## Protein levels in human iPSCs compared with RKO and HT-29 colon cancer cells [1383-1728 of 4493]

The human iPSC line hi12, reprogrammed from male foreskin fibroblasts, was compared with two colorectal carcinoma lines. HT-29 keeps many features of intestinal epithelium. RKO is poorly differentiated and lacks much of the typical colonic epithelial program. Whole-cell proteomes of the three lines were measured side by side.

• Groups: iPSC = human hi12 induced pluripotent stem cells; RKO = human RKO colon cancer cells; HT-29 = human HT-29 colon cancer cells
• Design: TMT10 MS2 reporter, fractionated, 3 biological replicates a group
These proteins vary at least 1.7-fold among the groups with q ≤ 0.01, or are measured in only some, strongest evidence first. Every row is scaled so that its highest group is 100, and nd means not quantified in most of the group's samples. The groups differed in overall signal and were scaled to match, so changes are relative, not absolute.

| Gene | Name | iPSC | RKO | HT-29 |
| --- | --- | --- | --- | --- |
| CHMP4C | Charged multivesicular body protein 4c | 27 | 100 | 75 |
| CHD9 | Chromodomain-helicase-DNA-binding protein 9 | 28 | 100 | 42 |
| ITPR3 | Inositol 1,4,5-trisphosphate-gated calcium channel ITPR3 | 33 | 76 | 100 |
| BICD2 | Protein bicaudal D homolog 2 | 34 | 100 | 32 |
| H6PD | GDH/6PGL endoplasmic bifunctional protein | 29 | 22 | 100 |
| STON2 | Stonin-2 | 100 | 22 | 22 |
| CAPG | Macrophage-capping protein | 43 | 33 | 100 |
| STMN3 | Stathmin-3 | 100 | 95 | 29 |
| BAZ1A | Bromodomain adjacent to zinc finger domain protein 1A | 33 | 100 | 39 |
| DNAJB1 | DnaJ homolog subfamily B member 1 | 33 | 100 | 45 |
| FOXK1 | Forkhead box protein K1 | 31 | 100 | 74 |
| BLTP3A | Bridge-like lipid transfer protein family member 3A | 43 | 100 | 31 |
| CDCA7 | Cell division cycle-associated protein 7 | 59 | 24 | 100 |
| MYDGF | Myeloid-derived growth factor | 30 | 100 | 48 |
| TUBB3 | Tubulin beta-3 chain | 100 | 29 | 40 |
| S100A13 | Protein S100-A13 | 23 | 100 | 69 |
| ELP2 | Elongator complex protein 2 | 100 | 78 | 31 |
| LACTB2 | Endoribonuclease LACTB2 | 25 | 58 | 100 |
| IKBIP | Inhibitor of nuclear factor kappa-B kinase-interacting protein | 77 | 100 | 31 |
| COPS5 | COP9 signalosome complex subunit 5 | 34 | 100 | 32 |
| HPF1 | Histone PARylation factor 1 | 100 | 83 | 28 |
| OXA1L | Mitochondrial inner membrane protein OXA1L | 31 | 100 | 32 |
| DCUN1D1 | DCN1-like protein 1 | 38 | 100 | 26 |
| NSDHL | Sterol-4-alpha-carboxylate 3-dehydrogenase, decarboxylating | 54 | 31 | 100 |
| LPCAT4 | Lysophospholipid acyltransferase LPCAT4 | 28 | 24 | 100 |
| NUCB2 | Nucleobindin-2 | 45 | 100 | 26 |
| SIGIRR | Single Ig IL-1-related receptor | 35 | 21 | 100 |
| LAS1L | Ribosomal biogenesis protein LAS1L | 55 | 100 | 26 |
| NSD1 | Histone-lysine N-methyltransferase, H3 lysine-36 specific | 100 | 31 | 47 |
| FKBP10 | Peptidyl-prolyl cis-trans isomerase FKBP10 | 100 | 53 | 33 |
| ZFP91 | E3 ubiquitin-protein ligase ZFP91 | 28 | 50 | 100 |
| ARHGEF16 | Rho guanine nucleotide exchange factor 16 | 40 | 27 | 100 |
| RIC8B | Chaperone Ric-8B | 41 | 100 | 7 |
| SEMA4C | Semaphorin-4C | 100 | 25 | 21 |
| ZFYVE9 | Zinc finger FYVE domain-containing protein 9 | 45 | 100 | 14 |
| MAN2C1 | Alpha-mannosidase 2C1 | 54 | 20 | 100 |
| SEMA3A | Semaphorin-3A | 100 | 22 | 82 |
| MVD | Diphosphomevalonate decarboxylase | 100 | 32 | 55 |
| VSIR | V-type immunoglobulin domain-containing suppressor of T-cell activation | 15 | nd | 100 |
| PITPNA | Phosphatidylinositol transfer protein alpha isoform | 38 | 100 | 32 |
| TBC1D2 | TBC1 domain family member 2A | 28 | 23 | 100 |
| TMEM231 | Transmembrane protein 231 | 78 | 100 | 13 |
| CPOX | Oxygen-dependent coproporphyrinogen-III oxidase, mitochondrial | 32 | 100 | 38 |
| IGFBP6 | Insulin-like growth factor-binding protein 6 | 24 | 19 | 100 |
| FAM117B | Protein FAM117B | 100 | 26 | 75 |
| NUDCD1 | NudC domain-containing protein 1 | 37 | 100 | 29 |
| SERF2 | Small EDRK-rich factor 2 | 35 | 32 | 100 |
| BMI1 | Polycomb complex protein BMI-1 | 25 | 75 | 100 |
| ZNF114 | Zinc finger protein 114 | 100 | 68 | 24 |
| TLE1 | Transducin-like enhancer protein 1 | 100 | 30 | 61 |
| ANOS1 | Anosmin-1 | 100 | 21 | 41 |
| ATP1A3 | Sodium/potassium-transporting ATPase subunit alpha-3 | 100 | 46 | 27 |
| PDPR | Pyruvate dehydrogenase phosphatase regulatory subunit, mitochondrial | 65 | 100 | 27 |
| NAA38 | N-alpha-acetyltransferase 38, NatC auxiliary subunit | 90 | 100 | 14 |
| HYPK | Huntingtin-interacting protein K | 44 | 100 | 28 |
| FAM32A | Protein FAM32A | 25 | 28 | 100 |
| ECHS1 | Enoyl-CoA hydratase, mitochondrial | 32 | 74 | 100 |
| EXOC6B | Exocyst complex component 6B | 100 | 78 | 34 |
| TAP1 | Antigen peptide transporter 1 | 30 | 100 | 26 |
| ALDH3A1 | Aldehyde dehydrogenase, dimeric NADP-preferring | 31 | 26 | 100 |
| FAM120B | Constitutive coactivator of peroxisome proliferator-activated receptor gamma | 100 | 85 | 21 |
| TOM1L1 | TOM1-like protein 1 | 24 | 27 | 100 |
| ZNF146 | Zinc finger protein OZF | 100 | 25 | 86 |
| TDRKH | Tudor and KH domain-containing protein | 100 | 29 | 69 |
| ORMDL3 | ORM1-like protein 3 | 64 | 100 | 15 |
| CBX8 | Chromobox protein homolog 8 | 15 | 100 | 92 |
| GNG5 | Guanine nucleotide-binding protein G(I)/G(S)/G(O) subunit gamma-5 | 68 | 27 | 100 |
| AKT1S1 | Proline-rich AKT1 substrate 1 | 36 | 33 | 100 |
| PAM | Peptidyl-glycine alpha-amidating monooxygenase | 39 | 24 | 100 |
| C1GALT1C1 | C1GALT1-specific chaperone 1 | 100 | 22 | 77 |
| ZBTB7A | Zinc finger and BTB domain-containing protein 7A | 28 | 60 | 100 |
| GTSE1 | G2 and S phase-expressed protein 1 | 42 | 100 | 27 |
| CREBBP | CREB-binding protein | 100 | 32 | 72 |
| ASXL1 | Polycomb group protein ASXL1 | 25 | 100 | 40 |
| ZMYM3 | Zinc finger MYM-type protein 3 | 100 | 32 | 47 |
| MIPOL1 | Mirror-image polydactyly gene 1 protein | 100 | 15 | 15 |
| TTI1 | TELO2-interacting protein 1 homolog | 46 | 100 | 20 |
| ANTXR2 | Anthrax toxin receptor 2 | 19 | 100 | 35 |
| MMGT1 | ER membrane protein complex subunit 5 | 30 | 100 | 28 |
| ABCC4 | ATP-binding cassette sub-family C member 4 | 30 | 93 | 100 |
| SKIC2 | Superkiller complex protein 2 | 60 | 32 | 100 |
| SPECC1L | Cytospin-A | 100 | 49 | 32 |
| ALDH5A1 | Succinate-semialdehyde dehydrogenase, mitochondrial | 21 | 100 | 21 |
| CCNE1 | G1/S-specific cyclin-E1 | 46 | 100 | 17 |
| UTRN | Utrophin | 100 | 34 | 46 |
| OCLN | Occludin | 90 | 31 | 100 |
| TPD52L2 | Tumor protein D54 | 31 | 80 | 100 |
| TIMM8B | Mitochondrial import inner membrane translocase subunit Tim8 B | 80 | 100 | 25 |
| ARMCX3 | Armadillo repeat-containing X-linked protein 3 | 44 | 100 | 29 |
| CCDC82 | Coiled-coil domain-containing protein 82 | 26 | 21 | 100 |
| SLC1A4 | Neutral amino acid transporter A | 6 | 100 | 6 |
| MTAP | S-methyl-5'-thioadenosine phosphorylase | 30 | 100 | 61 |
| CHMP3 | Charged multivesicular body protein 3 | 27 | 100 | 81 |
| MICAL1 | [F-actin]-monooxygenase MICAL1 | 100 | 45 | 33 |
| ABHD12 | Lysophosphatidylserine lipase ABHD12 | 82 | 33 | 100 |
| DHCR24 | Delta(24)-sterol reductase | 100 | 27 | 53 |
| SAMD12 | Sterile alpha motif domain-containing protein 12 | 23 | 32 | 100 |
| UTP23 | rRNA-processing protein UTP23 homolog | 31 | 100 | 82 |
| FAM83D | Protein FAM83D | 93 | 27 | 100 |
| ACTN4 | Alpha-actinin-4 | 38 | 35 | 100 |
| GALE | UDP-glucose 4-epimerase | 31 | 36 | 100 |
| PPM1F | Protein phosphatase 1F | 37 | 100 | 29 |
| PPA1 | Inorganic pyrophosphatase | 29 | 62 | 100 |
| GGCX | Vitamin K-dependent gamma-carboxylase | 100 | 24 | 55 |
| RASA2 | Ras GTPase-activating protein 2 | 57 | 100 | 33 |
| FTH1 | Ferritin heavy chain | 100 | 28 | 29 |
| NBEAL2 | Neurobeachin-like protein 2 | 43 | 31 | 100 |
| ZMYND8 | MYND-type zinc finger-containing chromatin reader ZMYND8 | 100 | 33 | 65 |
| MRGBP | MRG/MORF4L-binding protein | 32 | 31 | 100 |
| DOCK7 | Dedicator of cytokinesis protein 7 | 39 | 100 | 33 |
| COMTD1 | Catechol O-methyltransferase domain-containing protein 1 | 69 | 23 | 100 |
| SIDT2 | SID1 transmembrane family member 2 | 38 | 21 | 100 |
| EIF3M | Eukaryotic translation initiation factor 3 subunit M | 48 | 100 | 26 |
| PRPS2 | Ribose-phosphate pyrophosphokinase 2 | 40 | 100 | 33 |
| ACBD6 | Acyl-CoA-binding domain-containing protein 6 | 51 | 100 | 23 |
| LYSMD2 | LysM and putative peptidoglycan-binding domain-containing protein 2 | 23 | 100 | 79 |
| CD46 | Membrane cofactor protein | 31 | 38 | 100 |
| SHTN1 | Shootin-1 | 35 | 44 | 100 |
| ABCB8 | Mitochondrial potassium channel ATP-binding subunit | 36 | 27 | 100 |
| ACBD5 | Acyl-CoA-binding domain-containing protein 5 | 34 | 85 | 100 |
| FXR2 | RNA-binding protein FXR2 | 34 | 100 | 34 |
| CARMIL1 | F-actin-uncapping protein LRRC16A | 99 | 36 | 100 |
| TSC22D4 | TSC22 domain family protein 4 | 15 | 100 | 30 |
| GCSH | Glycine cleavage system H protein, mitochondrial | 100 | 23 | 87 |
| MVB12A | Multivesicular body subunit 12A | 19 | 13 | 100 |
| GTF2H4 | General transcription factor IIH subunit 4 | 43 | 100 | 21 |
| HSPA13 | Heat shock 70 kDa protein 13 | 78 | 100 | 28 |
| LSM14B | Protein LSM14 homolog B | 100 | 29 | 82 |
| TFDP2 | Transcription factor Dp-2 | 100 | 38 | 21 |
| STMN1 | Stathmin | 100 | 31 | 55 |
| SYAP1 | Synapse-associated protein 1 | 33 | 100 | 77 |
| BAG2 | BAG family molecular chaperone regulator 2 | 36 | 100 | 99 |
| MYL6B | Myosin light chain 6B | 69 | 100 | 26 |
| CIB1 | Calcium and integrin-binding protein 1 | 29 | 31 | 100 |
| RREB1 | Ras-responsive element-binding protein 1 | 53 | 31 | 100 |
| ZFAND6 | AN1-type zinc finger protein 6 | 69 | 32 | 100 |
| RTN4 | Reticulon-4 | 100 | 33 | 37 |
| PPP1R9A | Neurabin-1 | 58 | 100 | 29 |
| GCAT | 2-amino-3-ketobutyrate coenzyme A ligase, mitochondrial | 24 | 100 | 46 |
| PIK3AP1 | Phosphoinositide 3-kinase adapter protein 1 | 20 | 100 | 40 |
| EPHA2 | Ephrin type-A receptor 2 | 34 | 100 | 77 |
| APOD | Apolipoprotein D | 100 | 23 | 31 |
| ITPRID2 | Protein ITPRID2 | 28 | 87 | 100 |
| FIRRM | FIGNL1-interacting regulator of recombination and mitosis | 91 | 24 | 100 |
| HIBADH | 3-hydroxyisobutyrate dehydrogenase, mitochondrial | 36 | 26 | 100 |
| VPS50 | Syndetin | 26 | 100 | 55 |
| KCTD15 | BTB/POZ domain-containing protein KCTD15 | 49 | 100 | 21 |
| PCCB | Propionyl-CoA carboxylase beta chain, mitochondrial | 100 | 31 | 81 |
| GPS2 | G protein pathway suppressor 2 | 76 | 27 | 100 |
| ITGA7 | Integrin alpha-7 | 100 | 24 | 69 |
| NUDT15 | Nucleotide triphosphate diphosphatase NUDT15 | 31 | 100 | 23 |
| CA2 | Carbonic anhydrase 2 | 30 | 100 | 64 |
| BRI3BP | BRI3-binding protein | 26 | 62 | 100 |
| STAMBPL1 | AMSH-like protease | 29 | 41 | 100 |
| MTCH2 | Mitochondrial carrier homolog 2 | 38 | 26 | 100 |
| PDLIM2 | PDZ and LIM domain protein 2 | 100 | 85 | 20 |
| GUK1 | Guanylate kinase | 29 | 60 | 100 |
| SEC14L2 | SEC14-like protein 2 | 20 | 100 | 86 |
| STX17 | Syntaxin-17 | 27 | 100 | 53 |
| RHBDF1 | Inactive rhomboid protein 1 | 36 | 23 | 100 |
| PSIP1 | PC4 and SFRS1-interacting protein | 100 | 54 | 34 |
| SDHAF3 | Succinate dehydrogenase assembly factor 3, mitochondrial | 28 | 100 | 36 |
| STXBP2 | Syntaxin-binding protein 2 | 59 | 35 | 100 |
| MAP1LC3C | Microtubule-associated protein 1 light chain 3 gamma | 18 | 100 | 16 |
| PGM2L1 | Glucose 1,6-bisphosphate synthase | 100 | 32 | 31 |
| ARHGAP12 | Rho GTPase-activating protein 12 | 66 | 31 | 100 |
| TALDO1 | Transaldolase | 49 | 35 | 100 |
| AFAP1L2 | Actin filament-associated protein 1-like 2 | 75 | 23 | 100 |
| MARCHF6 | E3 ubiquitin-protein ligase MARCHF6 | 32 | 100 | 23 |
| ACAT1 | Acetyl-CoA acetyltransferase, mitochondrial | 40 | 100 | 35 |
| GAPVD1 | GTPase-activating protein and VPS9 domain-containing protein 1 | 35 | 100 | 41 |
| MLKL | Mixed lineage kinase domain-like protein | 29 | 100 | 61 |
| SAAL1 | Protein SAAL1 | 53 | 100 | 25 |
| SCAF1 | Splicing factor, arginine/serine-rich 19 | 79 | 33 | 100 |
| DST | Dystonin | 100 | 36 | 49 |
| ARFGAP2 | ADP-ribosylation factor GTPase-activating protein 2 | 47 | 34 | 100 |
| TCF25 | Ribosome quality control complex subunit TCF25 | 33 | 100 | 31 |
| RDH13 | Retinol dehydrogenase 13 | 26 | 28 | 100 |
| WRB | Tail-anchored protein insertion receptor WRB | 100 | 82 | 17 |
| FBXO21 | F-box only protein 21 | 35 | 100 | 25 |
| AKR7A2 | Aflatoxin B1 aldehyde reductase member 2 | 34 | 40 | 100 |
| RACGAP1 | Rac GTPase-activating protein 1 | 34 | 50 | 100 |
| DDAH1 | N(G),N(G)-dimethylarginine dimethylaminohydrolase 1 | 35 | 50 | 100 |
| XPO7 | Exportin-7 | 71 | 100 | 33 |
| CNOT4 | CCR4-NOT transcription complex subunit 4 | 40 | 100 | 33 |
| KBTBD7 | Kelch repeat and BTB domain-containing protein 7 | 100 | 19 | 30 |
| TMED2 | Transmembrane emp24 domain-containing protein 2 | 45 | 100 | 30 |
| CAPNS1 | Calpain small subunit 1 | 31 | 100 | 60 |
| TSPAN3 | Tetraspanin-3 | 24 | 52 | 100 |
| WFS1 | Wolframin | 100 | 35 | 86 |
| NIT2 | Omega-amidase NIT2 | 34 | 65 | 100 |
| CPNE1 | Copine-1 | 42 | 35 | 100 |
| MT1M | Metallothionein-1M | 22 | 100 | 43 |
| SNAPC5 | snRNA-activating protein complex subunit 5 | 61 | 22 | 100 |
| VAPB | Vesicle-associated membrane protein-associated protein B/C | 35 | 41 | 100 |
| NUDT4 | Diphosphoinositol polyphosphate phosphohydrolase 2 | 38 | 31 | 100 |
| PITPNB | Phosphatidylinositol transfer protein beta isoform | 40 | 100 | 30 |
| SGTB | Small glutamine-rich tetratricopeptide repeat-containing protein beta | 50 | 100 | 24 |
| RGPD8 | RANBP2-like and GRIP domain-containing protein 8 | 74 | 100 | 26 |
| VWA1 | von Willebrand factor A domain-containing protein 1 | 100 | 22 | 98 |
| SLC30A7 | Zinc transporter 7 | 35 | 100 | 25 |
| MCUB | Calcium uniporter regulatory subunit MCUb, mitochondrial | 71 | 100 | 26 |
| AS3MT | Arsenite methyltransferase | 100 | 11 | 17 |
| ATG4B | Cysteine protease ATG4B | 29 | 90 | 100 |
| TMOD3 | Tropomodulin-3 | 42 | 36 | 100 |
| LNPK | Endoplasmic reticulum junction formation protein lunapark | 33 | 100 | 96 |
| NOS1AP | Carboxyl-terminal PDZ ligand of neuronal nitric oxide synthase protein | 100 | 27 | 55 |
| USP20 | Ubiquitin carboxyl-terminal hydrolase 20 | 22 | 100 | 35 |
| BAG3 | BAG family molecular chaperone regulator 3 | 35 | 100 | 45 |
| CLIC4 | Chloride intracellular channel protein 4 | 100 | 93 | 33 |
| TERF1 | Telomeric repeat-binding factor 1 | 100 | 77 | 30 |
| CCP110 | Centriolar coiled-coil protein of 110 kDa | 39 | 100 | 31 |
| LMBRD2 | G-protein coupled receptor-associated protein LMBRD2 | 30 | 46 | 100 |
| ANP32B | Acidic leucine-rich nuclear phosphoprotein 32 family member B | 35 | 97 | 100 |
| RPE/RPEL1 | Ribulose-phosphate 3-epimerase | 40 | 35 | 100 |
| CORO1C | Coronin-1C | 35 | 100 | 53 |
| PTRH1 | Peptidyl-tRNA hydrolase | 15 | 100 | 29 |
| GSS | Glutathione synthetase | 37 | 86 | 100 |
| ITGAV | Integrin alpha-V | 73 | 36 | 100 |
| ELOVL1 | Very long chain fatty acid elongase 1 | 23 | 80 | 100 |
| TMEM70 | Transmembrane protein 70, mitochondrial | 25 | 100 | 25 |
| FHIP1A | FHF complex subunit HOOK-interacting protein 1A | 100 | 20 | 37 |
| BOLA2 | BolA-like protein 2 | 39 | 29 | 100 |
| ATP6V1E1/ATP6V1E2 | V-type proton ATPase subunit E 1 | 45 | 100 | 31 |
| ECH1 | Delta(3,5)-Delta(2,4)-dienoyl-CoA isomerase, mitochondrial | 50 | 32 | 100 |
| MYADM | Myeloid-associated differentiation marker | 50 | 25 | 100 |
| LARP7 | La-related protein 7 | 37 | 94 | 100 |
| ACADVL | Very long-chain specific acyl-CoA dehydrogenase, mitochondrial | 34 | 89 | 100 |
| TGIF1 | Homeobox protein TGIF1 | 100 | 25 | 83 |
| FAM162A | Protein FAM162A | 24 | 100 | 20 |
| C9orf78 | Splicing factor C9orf78 | 34 | 100 | 43 |
| QSOX2 | Sulfhydryl oxidase 2 | 34 | 100 | 62 |
| ARPP19 | cAMP-regulated phosphoprotein 19 | 27 | 100 | 22 |
| CTSC | Dipeptidyl peptidase 1 | 100 | 32 | 55 |
| ZER1 | Protein zer-1 homolog | 48 | 100 | 27 |
| HTATIP2 | Protein HTATIP2 | 39 | 36 | 100 |
| ATE1 | Arginyl-tRNA--protein transferase 1 | 60 | 100 | 31 |
| RASGRP2 | RAS guanyl-releasing protein 2 | 100 | 28 | 41 |
| TPD52 | Tumor protein D52 | 34 | 70 | 100 |
| AK2 | Adenylate kinase 2, mitochondrial | 31 | 54 | 100 |
| HNRNPUL2 | Heterogeneous nuclear ribonucleoprotein U-like protein 2 | 34 | 45 | 100 |
| DLGAP5 | Disks large-associated protein 5 | 100 | 47 | 36 |
| TFE3 | Transcription factor E3 | 100 | 31 | 91 |
| TGS1 | Trimethylguanosine synthase | 82 | 100 | 31 |
| P3H1 | Prolyl 3-hydroxylase 1 | 100 | 46 | 33 |
| ENO2 | Gamma-enolase | 55 | 100 | 32 |
| MT1X | Metallothionein-1X | 100 | 79 | 13 |
| DDAH2 | Putative hydrolase DDAH2 | 100 | 32 | 85 |
| PTS | 6-pyruvoyl tetrahydrobiopterin synthase | 60 | 26 | 100 |
| ZNF8 | Zinc finger protein 8 | 100 | 25 | 46 |
| TGFBI | Transforming growth factor-beta-induced protein ig-h3 | 30 | 23 | 100 |
| EMC10 | ER membrane protein complex subunit 10 | 100 | 28 | 94 |
| C2CD2L | Phospholipid transfer protein C2CD2L | 19 | 100 | 85 |
| CACYBP | Calcyclin-binding protein | 36 | 100 | 40 |
| POU2F1 | POU domain, class 2, transcription factor 1 | 100 | 29 | 44 |
| CDC6 | Cell division control protein 6 homolog | 100 | 44 | 28 |
| SELENOH | Selenoprotein H | 100 | 48 | 31 |
| RXRB | Retinoic acid receptor RXR-beta | 41 | 36 | 100 |
| TBC1D13 | TBC1 domain family member 13 | 57 | 100 | 32 |
| C18orf21 | UPF0711 protein C18orf21 | 100 | 95 | 27 |
| CCDC138 | Coiled-coil domain-containing protein 138 | 100 | 29 | 44 |
| CBX2 | Chromobox protein homolog 2 | 100 | 41 | 29 |
| SF3B5 | Splicing factor 3B subunit 5 | 32 | 100 | 17 |
| AFAP1 | Actin filament-associated protein 1 | 100 | 38 | 26 |
| CLTB | Clathrin light chain B | 29 | 100 | 54 |
| DNAJA4 | DnaJ homolog subfamily A member 4 | 30 | 100 | 51 |
| R3HCC1 | R3H and coiled-coil domain-containing protein 1 | 56 | 100 | 29 |
| POLE4 | DNA polymerase epsilon subunit 4 | 27 | 100 | 45 |
| METTL9 | Protein-L-histidine N-pros-methyltransferase | 37 | 100 | 22 |
| CCDC85B | Coiled-coil domain-containing protein 85B | 33 | 100 | 34 |
| LTBP3 | Latent-transforming growth factor beta-binding protein 3 | 25 | 21 | 100 |
| PPP3R1 | Calcineurin subunit B type 1 | 22 | 100 | 23 |
| DAPK1 | Death-associated protein kinase 1 | 100 | 39 | 34 |
| SLC6A6 | Sodium- and chloride-dependent taurine transporter | 100 | 24 | 28 |
| PPP1R37 | Protein phosphatase 1 regulatory subunit 37 | 68 | 28 | 100 |
| LLGL2 | LLGL scribble cell polarity complex component 2 | 71 | 35 | 100 |
| PELI1 | E3 ubiquitin-protein ligase pellino homolog 1 | 74 | 19 | 100 |
| FUS | RNA-binding protein FUS | 100 | 49 | 34 |
| TRIM36 | E3 ubiquitin-protein ligase TRIM36 | 56 | 100 | 24 |
| CAPN7 | Calpain-7 | 32 | 100 | 54 |
| MACF1 | Microtubule actin crosslinking factor 1 | 100 | 61 | 37 |
| ECPAS | Proteasome adapter and scaffold protein ECM29 | 67 | 100 | 37 |
| CASP6 | Caspase-6 | 35 | 100 | 40 |
| RAB3IP | Rab-3A-interacting protein | 23 | 100 | 96 |
| SMYD5 | Protein-lysine N-trimethyltransferase SMYD5 | 100 | 73 | 31 |
| ARPIN | Arpin | 36 | 59 | 100 |
| AUTS2 | Autism susceptibility gene 2 protein | 100 | 29 | 39 |
| HMGN5 | High mobility group nucleosome-binding domain-containing protein 5 | 70 | 100 | 26 |
| SNAP29 | Synaptosomal-associated protein 29 | 35 | 33 | 100 |
| COMMD7 | COMM domain-containing protein 7 | 33 | 100 | 44 |
| ARHGEF40 | Rho guanine nucleotide exchange factor 40 | 100 | 43 | 33 |
| MAZ | Myc-associated zinc finger protein | 100 | 29 | 62 |
| ING4 | Inhibitor of growth protein 4 | 81 | 26 | 100 |
| SMARCC2 | SWI/SNF related BAF chromatin remodeling complex subunit C2 | 37 | 100 | 70 |
| SLC38A5 | Sodium-coupled neutral amino acid transporter 5 | 53 | 100 | 26 |
| TCF4 | Transcription factor 4 | 100 | 22 | 25 |
| ILRUN | Protein ILRUN | 33 | 100 | 25 |
| ARHGEF17 | Rho guanine nucleotide exchange factor 17 | 100 | 14 | 40 |
| ANKRD40 | Ankyrin repeat domain-containing protein 40 | 100 | 17 | 38 |
| CDC42BPG | Serine/threonine-protein kinase MRCK gamma | 100 | 24 | 97 |
| SALL3 | Sal-like protein 3 | 100 | 12 | 26 |
| SESTD1 | SEC14 domain and spectrin repeat-containing protein 1 | 100 | 47 | 33 |
| YBX3 | Y-box-binding protein 3 | 44 | 100 | 30 |
| BLOC1S3 | Biogenesis of lysosome-related organelles complex 1 subunit 3 | 99 | 21 | 100 |
| TOLLIP | Toll-interacting protein | 34 | 60 | 100 |
| MAVS | Mitochondrial antiviral-signaling protein | 38 | 100 | 25 |
| LZTS2 | Leucine zipper putative tumor suppressor 2 | 64 | 30 | 100 |
| ZCCHC8 | Zinc finger CCHC domain-containing protein 8 | 71 | 32 | 100 |
| PATJ | InaD-like protein | 32 | 41 | 100 |
| CYB5R3 | NADH-cytochrome b5 reductase 3 | 38 | 100 | 33 |
| LSS | Lanosterol synthase | 100 | 35 | 64 |
| VIPAS39 | Spermatogenesis-defective protein 39 homolog | 100 | 27 | 76 |
| AK4 | Adenylate kinase 4, mitochondrial | 100 | 46 | 37 |
| LRRCC1 | Leucine-rich repeat and coiled-coil domain-containing protein 1 | 76 | 100 | 23 |
| NR2F6 | Nuclear receptor subfamily 2 group F member 6 | 51 | 34 | 100 |
| TFDP1 | Transcription factor Dp-1 | 41 | 21 | 100 |
| PLEKHB2 | Pleckstrin homology domain-containing family B member 2 | 30 | 28 | 100 |
| TMEM33 | Transmembrane protein 33 | 37 | 100 | 19 |
| HRAS | GTPase HRas | 43 | 32 | 100 |
| NIN | Ninein | 31 | 71 | 100 |
| ZYX | Zyxin | 44 | 100 | 38 |
| GINS2 | DNA replication complex GINS protein PSF2 | 65 | 100 | 12 |
| IVD | Isovaleryl-CoA dehydrogenase, mitochondrial | 63 | 36 | 100 |
| MT1G | Metallothionein-1G | 48 | 100 | 19 |
| ESPL1 | Separin | 96 | 100 | 32 |
| OAT | Ornithine aminotransferase, mitochondrial | 95 | 100 | 31 |
| ABHD11 | sn-1-specific diacylglycerol lipase ABHD11 | 33 | 59 | 100 |
| PPP5C | Serine/threonine-protein phosphatase 5 | 62 | 35 | 100 |
| CCDC93 | Coiled-coil domain-containing protein 93 | 39 | 100 | 96 |
| B4DLN1 | Mitochondrial dicarboxylate carrier | 30 | 36 | 100 |
| MSH2 | DNA mismatch repair protein Msh2 | 100 | 38 | 43 |
| PRORP | Mitochondrial ribonuclease P catalytic subunit | 89 | 100 | 30 |
| BNIP2 | BCL2/adenovirus E1B 19 kDa protein-interacting protein 2 | 26 | 100 | 22 |
| RBX1 | E3 ubiquitin-protein ligase RBX1 | 67 | 100 | 23 |
| CAPN1 | Calpain-1 catalytic subunit | 45 | 38 | 100 |
| SMARCAD1 | SWI/SNF-related matrix-associated actin-dependent regulator of chromatin subfamily A containing DEAD/H box 1 | 100 | 31 | 53 |
| RNASEL | 2-5A-dependent ribonuclease | 34 | 84 | 100 |
| FBXO30 | F-box only protein 30 | 45 | 100 | 31 |
| CBLB | E3 ubiquitin-protein ligase CBL-B | 54 | 100 | 34 |
| DBNL | Drebrin-like protein | 35 | 60 | 100 |
| STAM | Signal transducing adapter molecule 1 | 33 | 100 | 40 |
| TECPR1 | Tectonin beta-propeller repeat-containing protein 1 | 29 | 62 | 100 |
| CD63 | CD63 antigen | 33 | 98 | 100 |
| FMNL2 | Formin-like protein 2 | 100 | 95 | 33 |
| EIPR1 | EARP and GARP complex-interacting protein 1 | 52 | 33 | 100 |
| XRCC1 | DNA repair protein XRCC1 | 72 | 35 | 100 |